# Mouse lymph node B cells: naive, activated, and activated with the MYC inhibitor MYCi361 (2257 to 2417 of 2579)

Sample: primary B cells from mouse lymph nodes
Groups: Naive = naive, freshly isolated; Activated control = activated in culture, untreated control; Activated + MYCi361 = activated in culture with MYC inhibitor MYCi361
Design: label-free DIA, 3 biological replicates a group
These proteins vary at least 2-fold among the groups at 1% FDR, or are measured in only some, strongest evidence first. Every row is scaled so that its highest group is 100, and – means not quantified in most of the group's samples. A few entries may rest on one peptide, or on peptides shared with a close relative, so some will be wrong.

Pola2 – DNA polymerase alpha subunit B [P33611]: Naive = 44, Activated control = 100, Activated + MYCi361 = 63
Supt7l – STAGA complex 65 subunit gamma [Q9CZV5]: Naive = 43, Activated control = 99, Activated + MYCi361 = 100
Trappc2 – Trafficking protein particle complex subunit 2 [Q9CQP2]: Naive = 100, Activated control = –, Activated + MYCi361 = 42
Wdr11 – WD repeat-containing protein 11 [Q8K1X1]: Naive = 100, Activated control = 50, Activated + MYCi361 = 57
Suv39h2 – Histone-lysine N-methyltransferase SUV39H2 [Q9EQQ0]: Naive = 37, Activated control = 100, Activated + MYCi361 = –
Mlxip – MLX-interacting protein [Q2VPU4]: Naive = 100, Activated control = 40, Activated + MYCi361 = 44
Tbck – TBC domain-containing protein kinase-like protein [Q8BM85]: Naive = 100, Activated control = 40, Activated + MYCi361 = 48
Nucks1 – Nuclear ubiquitous casein and cyclin-dependent kinase substrate 1 [Q80XU3]: Naive = 100, Activated control = 33, Activated + MYCi361 = 55
Hmgxb4 – Q80HMG box domain containing 4 [Q80Y32]: Naive = 100, Activated control = 41, Activated + MYCi361 = 76
A2m – Alpha-2-macroglobulin-P [Q6GQT1]: Naive = 38, Activated control = 40, Activated + MYCi361 = 100
Memo1 – Protein MEMO1 [Q91VH6]: Naive = 48, Activated control = 100, Activated + MYCi361 = 58
Mycbp2 – E3 ubiquitin-protein ligase MYCBP2 [Q7TPH6]: Naive = 100, Activated control = 48, Activated + MYCi361 = 56
Spcs1 – Signal peptidase complex subunit 1 [Q9D958]: Naive = 49, Activated control = 93, Activated + MYCi361 = 100
Hikeshi – Protein Hikeshi [Q9DD02]: Naive = 40, Activated control = 83, Activated + MYCi361 = 100
Kctd12 – BTB/POZ domain-containing protein KCTD12 [Q6WVG3]: Naive = 100, Activated control = 48, Activated + MYCi361 = 71
Fbln1 – Fibulin-1 [Q08879]: Naive = 54, Activated control = 44, Activated + MYCi361 = 100
Pole3 – DNA polymerase epsilon subunit 3 [Q9JKP7]: Naive = 48, Activated control = 100, Activated + MYCi361 = 66
Tmem131l – Transmembrane protein 131-like [Q3U3D7]: Naive = 66, Activated control = 100, Activated + MYCi361 = 43
Pknox1 – Homeobox protein PKNOX1 [O70477]: Naive = 100, Activated control = 36, Activated + MYCi361 = 64
Fkbp11 – Peptidyl-prolyl cis-trans isomerase FKBP11 [Q9D1M7]: Naive = 100, Activated control = 45, Activated + MYCi361 = 50
Necap1 – Adaptin ear-binding coat-associated protein 1 [Q9CR95]: Naive = 36, Activated control = 100, Activated + MYCi361 = 88
Ccdc6 – Coiled-coil domain-containing protein 6 [D3YZP9]: Naive = 45, Activated control = 100, Activated + MYCi361 = 51
Gimap1 – GTPase IMAP family member 1 [P70224]: Naive = 100, Activated control = 43, Activated + MYCi361 = 40
Ptms – Parathymosin [Q9D0J8]: Naive = 100, Activated control = 46, Activated + MYCi361 = 67
Zcchc9 – Zinc finger CCHC domain-containing protein 9 [Q8R1J3]: Naive = 35, Activated control = 100, Activated + MYCi361 = 91
Itpk1 – Inositol-tetrakisphosphate 1-kinase [Q8BYN3]: Naive = 88, Activated control = 100, Activated + MYCi361 = 37
Irak2 – Interleukin-1 receptor-associated kinase-like 2 [Q8CFA1]: Naive = 100, Activated control = 42, Activated + MYCi361 = 53
Obi1 – ORC ubiquitin ligase 1 [Q8K2Y0]: Naive = –, Activated control = 100, Activated + MYCi361 = 36
Mthfsd – Methenyltetrahydrofolate synthase domain-containing protein [Q3URQ7]: Naive = 45, Activated control = 100, Activated + MYCi361 = 77
Ahdc1 – Transcription factor Gibbin [Q6PAL7]: Naive = 100, Activated control = 54, Activated + MYCi361 = 41
Slc25a20 – Mitochondrial carnitine/acylcarnitine carrier protein [Q9Z2Z6]: Naive = 100, Activated control = 36, Activated + MYCi361 = 41
Nup188 – Nucleoporin NUP188 [Q6ZQH8]: Naive = 37, Activated control = 100, Activated + MYCi361 = 65
Rida – 2-iminobutanoate/2-iminopropanoate deaminase [P52760]: Naive = 100, Activated control = 49, Activated + MYCi361 = 65
Orc3 – Origin recognition complex subunit 3 [Q9JK30]: Naive = 45, Activated control = 100, Activated + MYCi361 = 68
Slc4a7 – Sodium bicarbonate cotransporter 3 [Q8BTY2]: Naive = 40, Activated control = 97, Activated + MYCi361 = 100
Timm29 – Mitochondrial import inner membrane translocase subunit Tim29 [Q8BGX2]: Naive = 50, Activated control = 100, Activated + MYCi361 = 76
Rmi1 – RecQ-mediated genome instability protein 1 [Q9D4G9]: Naive = 40, Activated control = 100, Activated + MYCi361 = 78
Stx7 – Syntaxin-7 [O70439]: Naive = 100, Activated control = 48, Activated + MYCi361 = 62
Cry1 – Cryptochrome-1 [P97784]: Naive = –, Activated control = 100, Activated + MYCi361 = 41
Pdxdc1 – Pyridoxal-dependent decarboxylase domain-containing protein 1 [Q99K01]: Naive = 50, Activated control = 100, Activated + MYCi361 = 87
Mrps18b – Small ribosomal subunit protein mS40 [Q99N84]: Naive = 43, Activated control = 100, Activated + MYCi361 = 59
Fam76b – Protein FAM76B [Q80XP8]: Naive = 100, Activated control = 49, Activated + MYCi361 = 57
Gpat3 – Glycerol-3-phosphate acyltransferase 3 [Q8C0N2]: Naive = 100, Activated control = –, Activated + MYCi361 = 48
Mapkapk2 – MAP kinase-activated protein kinase 2 [P49138]: Naive = 100, Activated control = 59, Activated + MYCi361 = 49
Akr1b10 – G5Aldo-keto reductase family 1, member B10 (aldose reductase) [G5E895]: Naive = 100, Activated control = 38, Activated + MYCi361 = 76
Stard5 – StAR-related lipid transfer protein 5 [Q9EPQ7]: Naive = 64, Activated control = 45, Activated + MYCi361 = 100
Flad1 – FAD synthase [Q8R123]: Naive = 100, Activated control = 45, Activated + MYCi361 = 57
Fars2 – Phenylalanine--tRNA ligase, mitochondrial [Q99M01]: Naive = 41, Activated control = 100, Activated + MYCi361 = 69
Fhod1 – FH1/FH2 domain-containing protein 1 [Q6P9Q4]: Naive = 100, Activated control = 45, Activated + MYCi361 = 51
Jmjd1c – Probable JmjC domain-containing histone demethylation protein 2C [Q69ZK6]: Naive = 100, Activated control = 57, Activated + MYCi361 = 49
Ppfia1 – B2Ppfia1 protein [B2RXQ2]: Naive = 45, Activated control = 100, Activated + MYCi361 = 71
Eif2s3x – Eukaryotic translation initiation factor 2 subunit 3, X-linked [Q9Z0N1]: Naive = 49, Activated control = 100, Activated + MYCi361 = 88
Mtco1 – Cytochrome c oxidase subunit 1 [P00397]: Naive = 100, Activated control = 41, Activated + MYCi361 = 93
Inpp5k – Inositol polyphosphate 5-phosphatase K [Q8C5L6]: Naive = 100, Activated control = 47, Activated + MYCi361 = 52
Taf1a – TATA box-binding protein-associated factor RNA polymerase I subunit A [P97357]: Naive = 43, Activated control = 100, Activated + MYCi361 = 71
Acyp1 – Acylphosphatase-1 [P56376]: Naive = 100, Activated control = 47, Activated + MYCi361 = 67
Arpc5l – Actin-related protein 2/3 complex subunit 5-like protein [Q9D898]: Naive = 100, Activated control = 46, Activated + MYCi361 = 65
Vav3 – Guanine nucleotide exchange factor VAV3 [Q9R0C8]: Naive = 41, Activated control = 100, Activated + MYCi361 = 84
Pan3 – PAN2-PAN3 deadenylation complex subunit Pan3 [Q640Q5]: Naive = 100, Activated control = 45, Activated + MYCi361 = 51
Il1rap – Interleukin-1 receptor accessory protein [Q61730]: Naive = 41, Activated control = 100, Activated + MYCi361 = 78
Capns1 – Calpain small subunit 1 [O88456]: Naive = 100, Activated control = 37, Activated + MYCi361 = 45
Timm10 – Mitochondrial import inner membrane translocase subunit Tim10 [P62073]: Naive = 41, Activated control = 100, Activated + MYCi361 = 67
Spn – Leukosialin [P15702]: Naive = 100, Activated control = 38, Activated + MYCi361 = 60
Plcb2 – 1-phosphatidylinositol 4,5-bisphosphate phosphodiesterase beta-2 [A3KGF7]: Naive = 100, Activated control = 40, Activated + MYCi361 = 64
Wdr62 – WD repeat-containing protein 62 [Q3U3T8]: Naive = –, Activated control = 100, Activated + MYCi361 = 35
Smug1 – Single-strand selective monofunctional uracil DNA glycosylase [Q6P5C5]: Naive = 100, Activated control = 47, Activated + MYCi361 = 98
Pwp2 – Periodic tryptophan protein 2 homolog [Q8BU03]: Naive = 50, Activated control = 100, Activated + MYCi361 = 89
Tpk1 – Thiamine pyrophosphokinase 1 [Q9R0M5]: Naive = 100, Activated control = 50, Activated + MYCi361 = 64
Ppt1 – Palmitoyl-protein thioesterase 1 [O88531]: Naive = 100, Activated control = –, Activated + MYCi361 = 42
Dennd1b – DENN domain-containing protein 1B [Q3U1T9]: Naive = 100, Activated control = 52, Activated + MYCi361 = 40
Rpl18a – Large ribosomal subunit protein eL20 [P62717]: Naive = 48, Activated control = 100, Activated + MYCi361 = 75
Plekhm2 – Pleckstrin homology domain-containing family M member 2 [Q80TQ5]: Naive = –, Activated control = 100, Activated + MYCi361 = 38
Akap10 – A-kinase anchor protein 10, mitochondrial [O88845]: Naive = 100, Activated control = 47, Activated + MYCi361 = 42
Rpl39 – Large ribosomal subunit protein eL39 [P62892]: Naive = 100, Activated control = 35, Activated + MYCi361 = 65
C3 – Complement C3 [P01027]: Naive = 93, Activated control = 38, Activated + MYCi361 = 100
Sord – Sorbitol dehydrogenase [Q64442]: Naive = 100, Activated control = 44, Activated + MYCi361 = 52
Gtpbp6 – Putative GTP-binding protein 6 [Q3U6U5]: Naive = 38, Activated control = 100, Activated + MYCi361 = 69
Ubac1 – Ubiquitin-associated domain-containing protein 1 [Q8VDI7]: Naive = 44, Activated control = 100, Activated + MYCi361 = 81
Katnb1 – Katanin p80 WD40 repeat-containing subunit B1 [Q8BG40]: Naive = 35, Activated control = 100, Activated + MYCi361 = 73
Nacc1 – Nucleus accumbens-associated protein 1 [Q7TSZ8]: Naive = 46, Activated control = 100, Activated + MYCi361 = 55
Arhgap27 – Rho GTPase-activating protein 27 [A2AB59]: Naive = 100, Activated control = 48, Activated + MYCi361 = 71
Senp3 – Sentrin-specific protease 3 [Q9EP97]: Naive = 49, Activated control = 100, Activated + MYCi361 = 73
Mcat – Malonyl-CoA-acyl carrier protein transacylase, mitochondrial [Q8R3F5]: Naive = 100, Activated control = 46, Activated + MYCi361 = 50
Galnt2 – Polypeptide N-acetylgalactosaminyltransferase 2 [Q6PB93]: Naive = 46, Activated control = 100, Activated + MYCi361 = 57
Ano10 – Anoctamin-10 [Q8BH79]: Naive = 100, Activated control = 45, Activated + MYCi361 = 87
Txn2 – Thioredoxin, mitochondrial [P97493]: Naive = 42, Activated control = 100, Activated + MYCi361 = 92
Tmod3 – Tropomodulin-3 [Q9JHJ0]: Naive = 100, Activated control = 48, Activated + MYCi361 = 66
Rps6kb2 – Ribosomal protein S6 kinase beta-2 [Q9Z1M4]: Naive = 100, Activated control = 48, Activated + MYCi361 = 67
Idh1 – Isocitrate dehydrogenase [NADP] cytoplasmic [O88844]: Naive = 100, Activated control = 37, Activated + MYCi361 = 54
Svbp – Small vasohibin-binding protein [Q99LQ4]: Naive = 100, Activated control = 41, Activated + MYCi361 = –
Clpx – ATP-dependent clpX-like chaperone, mitochondrial [Q9JHS4]: Naive = 49, Activated control = 100, Activated + MYCi361 = 84
P04945 – Ig kappa chain V-VI region NQ2-6.1: Naive = 100, Activated control = 38, Activated + MYCi361 = 58
Elovl1 – Very long chain fatty acid elongase 1 [Q9JLJ5]: Naive = 100, Activated control = 55, Activated + MYCi361 = 39
Fbrs – Probable fibrosin-1 [Q8R089]: Naive = 44, Activated control = 100, Activated + MYCi361 = 73
Leo1 – RNA polymerase-associated protein LEO1 [Q5XJE5]: Naive = 100, Activated control = 39, Activated + MYCi361 = 54
Nsdhl – Sterol-4-alpha-carboxylate 3-dehydrogenase, decarboxylating [Q9R1J0]: Naive = 42, Activated control = 100, Activated + MYCi361 = 63
Derl2 – Derlin-2 [Q8BNI4]: Naive = 47, Activated control = 85, Activated + MYCi361 = 100
Prkce – Protein kinase C epsilon type [P16054]: Naive = 100, Activated control = 49, Activated + MYCi361 = 70
Kat6a – Histone acetyltransferase KAT6A [Q8BZ21]: Naive = 100, Activated control = 47, Activated + MYCi361 = 63
Sipa1 – Signal-induced proliferation-associated protein 1 [P46062]: Naive = 100, Activated control = 49, Activated + MYCi361 = 66
Samd1 – Sterile alpha motif domain-containing protein 1 [D3YXK1]: Naive = 46, Activated control = 100, Activated + MYCi361 = 91
Sec24a – Protein transport protein Sec24A [Q3U2P1]: Naive = 47, Activated control = 100, Activated + MYCi361 = 84
Txndc15 – Thioredoxin domain-containing protein 15 [Q6P6J9]: Naive = 44, Activated control = 100, Activated + MYCi361 = 70
Ppp2r1b – Serine/threonine-protein phosphatase 2A 65 kDa regulatory subunit A beta isoform [Q7TNP2]: Naive = 48, Activated control = 100, Activated + MYCi361 = 70
Tpd52l2 – Tumor protein D54 [Q9CYZ2]: Naive = 47, Activated control = 81, Activated + MYCi361 = 100
Inpp1 – Inositol polyphosphate 1-phosphatase [P49442]: Naive = 100, Activated control = 53, Activated + MYCi361 = 47
Glcci1 – Glucocorticoid-induced transcript 1 protein [Q8K3I9]: Naive = 100, Activated control = 45, Activated + MYCi361 = 37
Atp11c – Phospholipid-transporting ATPase 11C [Q9QZW0]: Naive = 100, Activated control = 40, Activated + MYCi361 = 58
Sacs – Sacsin [Q9JLC8]: Naive = 68, Activated control = 100, Activated + MYCi361 = 40
Prdx4 – Peroxiredoxin-4 [O08807]: Naive = 49, Activated control = 100, Activated + MYCi361 = 73
Hmgcr – 3-hydroxy-3-methylglutaryl-coenzyme A reductase [Q01237]: Naive = –, Activated control = 100, Activated + MYCi361 = 40
Dbi – Acyl-CoA-binding protein [P31786]: Naive = 100, Activated control = 61, Activated + MYCi361 = 50
Maea – E3 ubiquitin-protein transferase MAEA [Q4VC33]: Naive = 45, Activated control = 100, Activated + MYCi361 = 84
Mrpl28 – Large ribosomal subunit protein bL28m [Q9D1B9]: Naive = 47, Activated control = 100, Activated + MYCi361 = 55
Telo2 – Telomere length regulation protein TEL2 homolog [Q9DC40]: Naive = 48, Activated control = 100, Activated + MYCi361 = 81
Naa40 – N-alpha-acetyltransferase 40 [Q8VE10]: Naive = 46, Activated control = 100, Activated + MYCi361 = 59
Rreb1 – Ras-responsive element-binding protein 1 [Q3UH06]: Naive = 100, Activated control = 38, Activated + MYCi361 = 38
Pctp – Phosphatidylcholine transfer protein [P53808]: Naive = 100, Activated control = 40, Activated + MYCi361 = 64
Mif4gd – MIF4G domain-containing protein [Q3UBZ5]: Naive = 43, Activated control = 100, Activated + MYCi361 = 89
Retreg1 – Reticulophagy regulator 1 [Q8VE91]: Naive = 47, Activated control = 100, Activated + MYCi361 = 71
Scamp2 – Secretory carrier-associated membrane protein 2 [Q9ERN0]: Naive = 100, Activated control = 45, Activated + MYCi361 = 97
Mnat1 – CDK-activating kinase assembly factor MAT1 [P51949]: Naive = 47, Activated control = 100, Activated + MYCi361 = 87
Mcrip1 – Mapk-regulated corepressor-interacting protein 1 [Q3UGS4]: Naive = 41, Activated control = 100, Activated + MYCi361 = 78
Timm22 – Mitochondrial import inner membrane translocase subunit Tim22 [Q9CQ85]: Naive = 50, Activated control = 100, Activated + MYCi361 = 85
Hspbp1 – Hsp70-binding protein 1 [Q99P31]: Naive = 48, Activated control = 100, Activated + MYCi361 = 83
Usp10 – Ubiquitin carboxyl-terminal hydrolase 10 [P52479]: Naive = 48, Activated control = 100, Activated + MYCi361 = 58
Wipi2 – WD repeat domain phosphoinositide-interacting protein 2 [Q80W47]: Naive = 100, Activated control = 41, Activated + MYCi361 = 80
Pdcl3 – Phosducin-like protein 3 [Q8BVF2]: Naive = 47, Activated control = 100, Activated + MYCi361 = 67
Resf1 – Retroelement silencing factor 1 [Q5DTW7]: Naive = 100, Activated control = 49, Activated + MYCi361 = 42
Tmub1 – Transmembrane and ubiquitin-like domain-containing protein 1 [Q9JMG3]: Naive = 44, Activated control = 77, Activated + MYCi361 = 100
Mrpl43 – Large ribosomal subunit protein mL43 [Q99N89]: Naive = 40, Activated control = 100, Activated + MYCi361 = 59
Washc4 – WASH complex subunit 4 [Q3UMB9]: Naive = 100, Activated control = 46, Activated + MYCi361 = 52
Ighg1 – Ig gamma-1 chain C region secreted form [P01868]: Naive = 43, Activated control = 56, Activated + MYCi361 = 100
Slbp – Histone RNA hairpin-binding protein [P97440]: Naive = –, Activated control = 100, Activated + MYCi361 = 37
Rmnd1 – Required for meiotic nuclear division protein 1 homolog [Q8CI78]: Naive = 100, Activated control = –, Activated + MYCi361 = 39
Mthfr – Methylenetetrahydrofolate reductase (NADPH) [Q9WU20]: Naive = 38, Activated control = 100, Activated + MYCi361 = 98
Rnf146 – E3 ubiquitin-protein ligase RNF146 [Q9CZW6]: Naive = 100, Activated control = –, Activated + MYCi361 = 39
Coq7 – NADPH-dependent 3-demethoxyubiquinone 3-hydroxylase, mitochondrial [P97478]: Naive = 100, Activated control = 73, Activated + MYCi361 = 47
Chmp3 – Charged multivesicular body protein 3 [Q9CQ10]: Naive = 100, Activated control = 48, Activated + MYCi361 = 49
Mrps14 – Small ribosomal subunit protein uS14m [Q9CR88]: Naive = 43, Activated control = 100, Activated + MYCi361 = 82
Slamf6 – SLAM family member 6 [Q9ET39]: Naive = 100, Activated control = 43, Activated + MYCi361 = 70
Lrpap1 – Alpha-2-macroglobulin receptor-associated protein [P55302]: Naive = 76, Activated control = 100, Activated + MYCi361 = 45
Mettl16 – RNA N(6)-adenosine-methyltransferase METTL16 [Q9CQG2]: Naive = 50, Activated control = 100, Activated + MYCi361 = 85
Mtch1 – Mitochondrial carrier homolog 1 [Q791T5]: Naive = 100, Activated control = 51, Activated + MYCi361 = 49
Ly6e – Lymphocyte antigen 6E [Q64253]: Naive = 47, Activated control = 100, Activated + MYCi361 = 88
Tle3 – Transducin-like enhancer protein 3 [Q08122]: Naive = 100, Activated control = 57, Activated + MYCi361 = 48
Manf – Mesencephalic astrocyte-derived neurotrophic factor [Q9CXI5]: Naive = 52, Activated control = 100, Activated + MYCi361 = 48
Glrx5 – Glutaredoxin-related protein 5, mitochondrial [Q80Y14]: Naive = 50, Activated control = 77, Activated + MYCi361 = 100
Vmp1 – Vacuole membrane protein 1 [Q99KU0]: Naive = 48, Activated control = 91, Activated + MYCi361 = 100
Ergic1 – Endoplasmic reticulum-Golgi intermediate compartment protein 1 [Q9DC16]: Naive = 47, Activated control = 100, Activated + MYCi361 = 78
Ndrg1 – Protein NDRG1 [Q62433]: Naive = 100, Activated control = 39, Activated + MYCi361 = 87
Fth1 – Ferritin heavy chain [P09528]: Naive = 75, Activated control = 47, Activated + MYCi361 = 100
Ube2q1 – Ubiquitin-conjugating enzyme E2 Q1 [Q7TSS2]: Naive = 47, Activated control = 100, Activated + MYCi361 = 80
Fam3c – Protein FAM3C [Q91VU0]: Naive = 90, Activated control = 100, Activated + MYCi361 = 42
Ca2 – Carbonic anhydrase 2 [P00920]: Naive = 100, Activated control = 47, Activated + MYCi361 = 78
Tmc6 – Transmembrane channel-like protein 6 [Q7TN60]: Naive = 37, Activated control = 100, Activated + MYCi361 = 44
Dpp7 – Dipeptidyl peptidase 2 [Q9ET22]: Naive = 100, Activated control = 51, Activated + MYCi361 = 47
Hgsnat – Heparan-alpha-glucosaminide N-acetyltransferase [Q3UDW8]: Naive = 100, Activated control = 50, Activated + MYCi361 = 59
Plekhm1 – Pleckstrin homology domain-containing family M member 1 [Q7TSI1]: Naive = 100, Activated control = 48, Activated + MYCi361 = 48
Uros – Uroporphyrinogen-III synthase [P51163]: Naive = 100, Activated control = 50, Activated + MYCi361 = 55
Mzt2 – Mitotic-spindle organizing protein 2 [Q9CQ25]: Naive = 100, Activated control = 47, Activated + MYCi361 = 52